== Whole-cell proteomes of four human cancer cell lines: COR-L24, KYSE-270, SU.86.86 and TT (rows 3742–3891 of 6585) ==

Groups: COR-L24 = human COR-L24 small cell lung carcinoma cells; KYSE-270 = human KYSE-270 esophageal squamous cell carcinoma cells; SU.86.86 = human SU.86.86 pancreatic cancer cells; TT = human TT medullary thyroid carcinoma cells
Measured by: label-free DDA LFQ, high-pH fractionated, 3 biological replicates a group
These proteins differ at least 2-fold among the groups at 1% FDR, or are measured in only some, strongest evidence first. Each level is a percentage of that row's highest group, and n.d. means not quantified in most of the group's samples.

MRPL9 (Large ribosomal subunit protein bL9m): COR-L24 = 31, KYSE-270 = 100, SU.86.86 = 84, TT = 99; ZNF597 (Zinc finger protein 597): COR-L24 = n.d., KYSE-270 = 100, SU.86.86 = 17, TT = n.d.; MIF (Macrophage migration inhibitory factor): COR-L24 = 100, KYSE-270 = 19, SU.86.86 = 25, TT = 68; CEP44 (Centrosomal protein of 44 kDa): COR-L24 = 49, KYSE-270 = 17, SU.86.86 = n.d., TT = 100; SNRPC (U1 small nuclear ribonucleoprotein C): COR-L24 = 60, KYSE-270 = 81, SU.86.86 = 100, TT = 27; RPL27 (Large ribosomal subunit protein eL27): COR-L24 = 29, KYSE-270 = 64, SU.86.86 = 100, TT = 56; JRKL (Jerky protein homolog-like): COR-L24 = 6, KYSE-270 = 38, SU.86.86 = 100, TT = n.d.; UBE2N/UBE2NL (Ubiquitin-conjugating enzyme E2 N): COR-L24 = 100, KYSE-270 = 41, SU.86.86 = 35, TT = 66; NPTX1 (Neuronal pentraxin-1): COR-L24 = 100, KYSE-270 = 15, SU.86.86 = n.d., TT = 38; RHOT2 (Mitochondrial Rho GTPase 2): COR-L24 = 30, KYSE-270 = 49, SU.86.86 = 100, TT = 56; PRMT6 (Protein arginine N-methyltransferase 6): COR-L24 = 100, KYSE-270 = 55, SU.86.86 = 30, TT = 21; MT-ATP8 (ATP synthase F(0) complex subunit 8): COR-L24 = 23, KYSE-270 = 92, SU.86.86 = 47, TT = 100; TMEM256 (Transmembrane protein 256): COR-L24 = 79, KYSE-270 = 40, SU.86.86 = 29, TT = 100; CDK1 (Cyclin-dependent kinase 1): COR-L24 = 100, KYSE-270 = 34, SU.86.86 = 46, TT = 82; PDCL3 (Phosducin-like protein 3): COR-L24 = 100, KYSE-270 = 32, SU.86.86 = 33, TT = 44; WARS1 (Tryptophan--tRNA ligase, cytoplasmic): COR-L24 = 100, KYSE-270 = 42, SU.86.86 = 29, TT = 48; CTNNA1 (Catenin alpha-1): COR-L24 = 41, KYSE-270 = 63, SU.86.86 = 100, TT = 37.
PDLIM1 (PDZ and LIM domain protein 1): COR-L24 = 90, KYSE-270 = 100, SU.86.86 = 37, TT = 76; CEP63 (Centrosomal protein of 63 kDa): COR-L24 = 90, KYSE-270 = 100, SU.86.86 = n.d., TT = 15; MCM6 (DNA replication licensing factor MCM6): COR-L24 = 68, KYSE-270 = 100, SU.86.86 = 56, TT = 35; SLC2A6 (Solute carrier family 2, facilitated glucose transporter member 6): COR-L24 = 56, KYSE-270 = 100, SU.86.86 = 77, TT = 10; HOOK2 (Protein Hook homolog 2): COR-L24 = 46, KYSE-270 = 43, SU.86.86 = 29, TT = 100; NHP2 (H/ACA ribonucleoprotein complex subunit 2): COR-L24 = 31, KYSE-270 = 100, SU.86.86 = 66, TT = 36; KIAA1191 (Putative monooxygenase p33MONOX): COR-L24 = 22, KYSE-270 = 59, SU.86.86 = 52, TT = 100; FTH1 (Ferritin heavy chain): COR-L24 = 100, KYSE-270 = 32, SU.86.86 = 28, TT = 56; PHRF1 (PHD and RING finger domain-containing protein 1): COR-L24 = 31, KYSE-270 = 52, SU.86.86 = 100, TT = 44; LETMD1 (LETM1 domain-containing protein 1): COR-L24 = 46, KYSE-270 = 100, SU.86.86 = 22, TT = 22; ELOA (Elongin-A): COR-L24 = 28, KYSE-270 = 97, SU.86.86 = 100, TT = 50; EIF1 (Eukaryotic translation initiation factor 1): COR-L24 = 100, KYSE-270 = 46, SU.86.86 = 34, TT = 64; RHOT1 (Mitochondrial Rho GTPase 1): COR-L24 = 51, KYSE-270 = 27, SU.86.86 = 38, TT = 100; PHF3 (PHD finger protein 3): COR-L24 = 39, KYSE-270 = 89, SU.86.86 = 100, TT = 51; TNFRSF10A (Tumor necrosis factor receptor superfamily member 10A): COR-L24 = n.d., KYSE-270 = 23, SU.86.86 = 100, TT = n.d.; CD99 (CD99 antigen): COR-L24 = 7, KYSE-270 = 11, SU.86.86 = 12, TT = 100; THSD7A (Thrombospondin type-1 domain-containing protein 7A): COR-L24 = 11, KYSE-270 = n.d., SU.86.86 = n.d., TT = 100.
ITGA7 (Integrin alpha-7): COR-L24 = 100, KYSE-270 = 23, SU.86.86 = n.d., TT = n.d.; RPS23 (Small ribosomal subunit protein uS12): COR-L24 = 22, KYSE-270 = 80, SU.86.86 = 100, TT = 23; MCRIP1 (Mapk-regulated corepressor-interacting protein 1): COR-L24 = 94, KYSE-270 = 30, SU.86.86 = 64, TT = 100; RACK1 (Small ribosomal subunit protein RACK1): COR-L24 = 48, KYSE-270 = 68, SU.86.86 = 100, TT = 33; METTL17 (Ribosome assembly protein METTL17, mitochondrial): COR-L24 = 47, KYSE-270 = 100, SU.86.86 = 23, TT = 20; LIN37 (Protein lin-37 homolog): COR-L24 = n.d., KYSE-270 = 100, SU.86.86 = 17, TT = n.d.; AP4E1 (AP-4 complex subunit epsilon-1): COR-L24 = 100, KYSE-270 = 23, SU.86.86 = n.d., TT = 62; BHLHA15 (Class A basic helix-loop-helix protein 15): COR-L24 = 88, KYSE-270 = 28, SU.86.86 = 50, TT = 100; ZBTB21 (Zinc finger and BTB domain-containing protein 21): COR-L24 = 54, KYSE-270 = 100, SU.86.86 = 21, TT = 42; NDUFA10 (NADH dehydrogenase [ubiquinone] 1 alpha subcomplex subunit 10, mitochondrial): COR-L24 = 36, KYSE-270 = 99, SU.86.86 = 78, TT = 100; RPS6KA1 (Ribosomal protein S6 kinase alpha-1): COR-L24 = 100, KYSE-270 = 50, SU.86.86 = 34, TT = 56; CCDC50 (Coiled-coil domain-containing protein 50): COR-L24 = 100, KYSE-270 = 33, SU.86.86 = 53, TT = 91; ATP5F1EP2/ATP5F1E (ATP synthase subunit epsilon-like protein, mitochondrial): COR-L24 = 22, KYSE-270 = 31, SU.86.86 = 43, TT = 100; AIF1L (Allograft inflammatory factor 1-like): COR-L24 = 100, KYSE-270 = 86, SU.86.86 = 14, TT = n.d.; CORO2A (Coronin-2A): COR-L24 = 100, KYSE-270 = 60, SU.86.86 = 25, TT = n.d.; RPS5 (Small ribosomal subunit protein uS7): COR-L24 = 39, KYSE-270 = 100, SU.86.86 = 97, TT = 43; ABRAXAS2 (BRISC complex subunit Abraxas 2): COR-L24 = 38, KYSE-270 = 59, SU.86.86 = 27, TT = 100.
GPR108 (Protein GPR108): COR-L24 = 30, KYSE-270 = 23, SU.86.86 = 53, TT = 100; LSM14B (Protein LSM14 homolog B): COR-L24 = 100, KYSE-270 = 37, SU.86.86 = 50, TT = 32; DYNC2I1 (Cytoplasmic dynein 2 intermediate chain 1): COR-L24 = 100, KYSE-270 = n.d., SU.86.86 = 10, TT = n.d.; BRAT1 (Integrator complex assembly factor BRAT1): COR-L24 = 44, KYSE-270 = 100, SU.86.86 = 42, TT = 28; ALDH2 (Aldehyde dehydrogenase, mitochondrial): COR-L24 = 35, KYSE-270 = 100, SU.86.86 = 52, TT = 64; DNAJA2 (DnaJ homolog subfamily A member 2): COR-L24 = 33, KYSE-270 = 67, SU.86.86 = 85, TT = 100; GFOD2 (Glucose-fructose oxidoreductase domain-containing protein 2): COR-L24 = 18, KYSE-270 = 28, SU.86.86 = 74, TT = 100; PCYT2 (Ethanolamine-phosphate cytidylyltransferase): COR-L24 = 100, KYSE-270 = 29, SU.86.86 = 42, TT = 37; CFAP298 (Cilia- and flagella-associated protein 298): COR-L24 = 100, KYSE-270 = 76, SU.86.86 = 22, TT = 34; OXSR1 (Serine/threonine-protein kinase OSR1): COR-L24 = 100, KYSE-270 = 55, SU.86.86 = 30, TT = 56; PLXND1 (Plexin-D1): COR-L24 = 63, KYSE-270 = 100, SU.86.86 = n.d., TT = 9; TIMMDC1 (Complex I assembly factor TIMMDC1, mitochondrial): COR-L24 = 40, KYSE-270 = 93, SU.86.86 = 100, TT = 37; PUS7L (Pseudouridylate synthase PUS7L): COR-L24 = 32, KYSE-270 = 100, SU.86.86 = 43, TT = 9; SLC39A3 (Zinc transporter ZIP3): COR-L24 = 100, KYSE-270 = 16, SU.86.86 = n.d., TT = 41; PFN2 (Profilin-2): COR-L24 = 89, KYSE-270 = 40, SU.86.86 = 20, TT = 100; U2AF1 (Splicing factor U2AF 35 kDa subunit): COR-L24 = 53, KYSE-270 = 94, SU.86.86 = 100, TT = 33; EXOC2 (Exocyst complex component 2): COR-L24 = 55, KYSE-270 = 51, SU.86.86 = 32, TT = 100.
FKBP5 (Peptidyl-prolyl cis-trans isomerase FKBP5): COR-L24 = 74, KYSE-270 = 100, SU.86.86 = 35, TT = 38; AP3M1 (AP-3 complex subunit mu-1): COR-L24 = 93, KYSE-270 = 34, SU.86.86 = 52, TT = 100; MGAT2 (Alpha-1,6-mannosyl-glycoprotein 2-beta-N-acetylglucosaminyltransferase): COR-L24 = 50, KYSE-270 = 33, SU.86.86 = 100, TT = 84; ITFG1 (T-cell immunomodulatory protein): COR-L24 = 79, KYSE-270 = 33, SU.86.86 = 31, TT = 100; BCL9L (B-cell CLL/lymphoma 9-like protein): COR-L24 = n.d., KYSE-270 = 29, SU.86.86 = 100, TT = n.d.; ATP13A2 (Polyamine-transporting ATPase 13A2): COR-L24 = 22, KYSE-270 = 38, SU.86.86 = 100, TT = n.d.; ALG5 (Dolichyl-phosphate beta-glucosyltransferase): COR-L24 = 34, KYSE-270 = 47, SU.86.86 = 92, TT = 100; DCUN1D3 (DCN1-like protein 3): COR-L24 = n.d., KYSE-270 = 24, SU.86.86 = 100, TT = 47; SPAG7 (Sperm-associated antigen 7): COR-L24 = 60, KYSE-270 = 23, SU.86.86 = 45, TT = 100; LRP10 (Low-density lipoprotein receptor-related protein 10): COR-L24 = 97, KYSE-270 = n.d., SU.86.86 = 100, TT = 19; PLAU (Urokinase-type plasminogen activator): COR-L24 = n.d., KYSE-270 = 27, SU.86.86 = 100, TT = n.d.; PLEKHO2 (Pleckstrin homology domain-containing family O member 2): COR-L24 = 13, KYSE-270 = 100, SU.86.86 = 47, TT = n.d.; CHMP5 (Charged multivesicular body protein 5): COR-L24 = 100, KYSE-270 = 30, SU.86.86 = 30, TT = 33; MEAK7 (MTOR-associated protein MEAK7): COR-L24 = 35, KYSE-270 = 100, SU.86.86 = 89, TT = 35; MTA3 (Metastasis-associated protein MTA3): COR-L24 = 29, KYSE-270 = 100, SU.86.86 = 40, TT = 49; RPL22 (Large ribosomal subunit protein eL22): COR-L24 = 37, KYSE-270 = 100, SU.86.86 = 98, TT = 37; CA10 (Carbonic anhydrase-related protein 10): COR-L24 = 100, KYSE-270 = n.d., SU.86.86 = n.d., TT = 12.
SP140L (Nuclear body protein SP140-like protein): COR-L24 = n.d., KYSE-270 = 17, SU.86.86 = 100, TT = n.d.; PPP6R2 (Serine/threonine-protein phosphatase 6 regulatory subunit 2): COR-L24 = 100, KYSE-270 = n.d., SU.86.86 = n.d., TT = 32; FLNC (Filamin-C): COR-L24 = n.d., KYSE-270 = 100, SU.86.86 = 36, TT = n.d.; ABLIM2 (Actin-binding LIM protein 2): COR-L24 = 22, KYSE-270 = 14, SU.86.86 = n.d., TT = 100; DNAJC21 (DnaJ homolog subfamily C member 21): COR-L24 = 100, KYSE-270 = 16, SU.86.86 = 23, TT = 25; LTBR (Tumor necrosis factor receptor superfamily member 3): COR-L24 = n.d., KYSE-270 = 28, SU.86.86 = 100, TT = 21; SET/SETSIP (Protein SET): COR-L24 = 60, KYSE-270 = 100, SU.86.86 = 91, TT = 31; CDC42EP4 (Cdc42 effector protein 4): COR-L24 = 49, KYSE-270 = 100, SU.86.86 = 27, TT = 27; NCAPG2 (Condensin-2 complex subunit G2): COR-L24 = 91, KYSE-270 = 48, SU.86.86 = 100, TT = 35; CNKSR1 (Connector enhancer of kinase suppressor of ras 1): COR-L24 = n.d., KYSE-270 = 100, SU.86.86 = 8, TT = 10; PEA15 (Astrocytic phosphoprotein PEA-15): COR-L24 = 100, KYSE-270 = 22, SU.86.86 = 61, TT = 46; SPATS2 (Spermatogenesis-associated serine-rich protein 2): COR-L24 = 80, KYSE-270 = 100, SU.86.86 = 29, TT = 94; CDKAL1 (Threonylcarbamoyladenosine tRNA methylthiotransferase): COR-L24 = 66, KYSE-270 = 100, SU.86.86 = 28, TT = 40; TMEM98 (Transmembrane protein 98): COR-L24 = 100, KYSE-270 = 12, SU.86.86 = n.d., TT = n.d.; FKBP1A (Peptidyl-prolyl cis-trans isomerase FKBP1A): COR-L24 = 75, KYSE-270 = 37, SU.86.86 = 35, TT = 100; CUTA (Protein CutA): COR-L24 = 100, KYSE-270 = 17, SU.86.86 = 22, TT = 41; INPP4B (Inositol polyphosphate 4-phosphatase type II): COR-L24 = n.d., KYSE-270 = 18, SU.86.86 = 100, TT = 28.
PPP2R1A (Serine/threonine-protein phosphatase 2A 65 kDa regulatory subunit A alpha isoform): COR-L24 = 100, KYSE-270 = 46, SU.86.86 = 39, TT = 82; ALDH7A1 (Alpha-aminoadipic semialdehyde dehydrogenase): COR-L24 = n.d., KYSE-270 = 73, SU.86.86 = 39, TT = 100; DDX55 (ATP-dependent RNA helicase DDX55): COR-L24 = 66, KYSE-270 = 96, SU.86.86 = 100, TT = 28; CMTM4 (CKLF-like MARVEL transmembrane domain-containing protein 4): COR-L24 = 26, KYSE-270 = 37, SU.86.86 = 57, TT = 100; POLB (DNA polymerase beta): COR-L24 = 100, KYSE-270 = 51, SU.86.86 = 51, TT = 32; TATDN3 (Deoxyribonuclease TATDN3): COR-L24 = 100, KYSE-270 = 24, SU.86.86 = n.d., TT = 55; INTS11 (Integrator complex subunit 11): COR-L24 = 45, KYSE-270 = 100, SU.86.86 = 57, TT = 32; SCAI (Protein SCAI): COR-L24 = 100, KYSE-270 = 16, SU.86.86 = n.d., TT = 69; CENPI (Centromere protein I): COR-L24 = 67, KYSE-270 = 100, SU.86.86 = 30, TT = 18; FXR2 (RNA-binding protein FXR2): COR-L24 = 100, KYSE-270 = 38, SU.86.86 = 74, TT = 90; FN3KRP (Ketosamine-3-kinase): COR-L24 = 100, KYSE-270 = 61, SU.86.86 = 20, TT = 65; MAN2B1 (Lysosomal alpha-mannosidase): COR-L24 = 47, KYSE-270 = 46, SU.86.86 = 34, TT = 100; HNRNPH1 (Heterogeneous nuclear ribonucleoprotein H): COR-L24 = 42, KYSE-270 = 100, SU.86.86 = 78, TT = 39; COBL (Protein cordon-bleu): COR-L24 = 31, KYSE-270 = 36, SU.86.86 = 52, TT = 100; FABP3 (Fatty acid-binding protein, heart): COR-L24 = 100, KYSE-270 = n.d., SU.86.86 = n.d., TT = 26; HTATSF1 (17S U2 SnRNP complex component HTATSF1): COR-L24 = 53, KYSE-270 = 100, SU.86.86 = 45, TT = 35; KDF1 (Keratinocyte differentiation factor 1): COR-L24 = 31, KYSE-270 = 100, SU.86.86 = 22, TT = 35.
YY2 (Transcription factor YY2): COR-L24 = 26, KYSE-270 = 100, SU.86.86 = 89, TT = 23; ZMPSTE24 (CAAX prenyl protease 1 homolog): COR-L24 = 100, KYSE-270 = 31, SU.86.86 = 50, TT = 74; COMMD10 (COMM domain-containing protein 10): COR-L24 = 44, KYSE-270 = 21, SU.86.86 = 25, TT = 100; STXBP5L (Syntaxin-binding protein 5-like): COR-L24 = 100, KYSE-270 = n.d., SU.86.86 = n.d., TT = 19; ACOX1 (Peroxisomal acyl-coenzyme A oxidase 1): COR-L24 = 29, KYSE-270 = 49, SU.86.86 = 100, TT = 89; HYOU1 (Hypoxia up-regulated protein 1): COR-L24 = 65, KYSE-270 = 42, SU.86.86 = 100, TT = 82; TMEM43 (Transmembrane protein 43): COR-L24 = 31, KYSE-270 = 100, SU.86.86 = 90, TT = 45; UGGT1 (UDP-glucose:glycoprotein glucosyltransferase 1): COR-L24 = 55, KYSE-270 = 42, SU.86.86 = 77, TT = 100; RGS20 (Regulator of G-protein signaling 20): COR-L24 = n.d., KYSE-270 = 23, SU.86.86 = 100, TT = 33; UBE2Z (Ubiquitin-conjugating enzyme E2 Z): COR-L24 = 55, KYSE-270 = 28, SU.86.86 = 37, TT = 100; ALDH3A1 (Aldehyde dehydrogenase, dimeric NADP-preferring): COR-L24 = 100, KYSE-270 = 14, SU.86.86 = n.d., TT = 89; DEK (Protein DEK): COR-L24 = 89, KYSE-270 = 100, SU.86.86 = 39, TT = 58; IKBKB (Inhibitor of nuclear factor kappa-B kinase subunit beta): COR-L24 = 100, KYSE-270 = 23, SU.86.86 = 27, TT = 24; ATPAF2 (ATP synthase mitochondrial F1 complex assembly factor 2): COR-L24 = 31, KYSE-270 = 56, SU.86.86 = 79, TT = 100; TYSND1 (Peroxisomal leader peptide-processing protease): COR-L24 = 23, KYSE-270 = 100, SU.86.86 = 40, TT = 25; BUB1 (Mitotic checkpoint serine/threonine-protein kinase BUB1): COR-L24 = 100, KYSE-270 = 19, SU.86.86 = 17, TT = 26; PRORP (Mitochondrial ribonuclease P catalytic subunit): COR-L24 = 48, KYSE-270 = 65, SU.86.86 = 100, TT = 28.
ILF2 (Interleukin enhancer-binding factor 2): COR-L24 = 75, KYSE-270 = 100, SU.86.86 = 46, TT = 37; SGMS1 (Phosphatidylcholine:ceramide cholinephosphotransferase 1): COR-L24 = 100, KYSE-270 = 44, SU.86.86 = 68, TT = 22; ZC3HAV1L (Zinc finger CCCH-type antiviral protein 1-like): COR-L24 = 100, KYSE-270 = 38, SU.86.86 = 37, TT = 88; FBXO38 (F-box only protein 38): COR-L24 = 19, KYSE-270 = 78, SU.86.86 = 56, TT = 100; TOLLIP (Toll-interacting protein): COR-L24 = 100, KYSE-270 = 31, SU.86.86 = 45, TT = 71; ARID1A (AT-rich interactive domain-containing protein 1A): COR-L24 = 39, KYSE-270 = 85, SU.86.86 = 95, TT = 100; VPS52 (Vacuolar protein sorting-associated protein 52 homolog): COR-L24 = 100, KYSE-270 = 36, SU.86.86 = 47, TT = 92; EFTUD2 (116 kDa U5 small nuclear ribonucleoprotein component): COR-L24 = 43, KYSE-270 = 100, SU.86.86 = 69, TT = 40; PCGF5 (Polycomb group RING finger protein 5): COR-L24 = 20, KYSE-270 = 100, SU.86.86 = 37, TT = n.d.; SAR1A (Small COPII coat GTPase SAR1A): COR-L24 = 100, KYSE-270 = 50, SU.86.86 = 30, TT = 48; CTNNB1 (Catenin beta-1): COR-L24 = 55, KYSE-270 = n.d., SU.86.86 = 100, TT = 33; NDUFAB1 (Acyl carrier protein, mitochondrial): COR-L24 = 30, KYSE-270 = 74, SU.86.86 = 100, TT = 18; SNRPG/SNRPGP15 (Small nuclear ribonucleoprotein G): COR-L24 = 21, KYSE-270 = 46, SU.86.86 = 100, TT = 47; DAD1 (Dolichyl-diphosphooligosaccharide--protein glycosyltransferase subunit DAD1): COR-L24 = 33, KYSE-270 = 73, SU.86.86 = 100, TT = 72.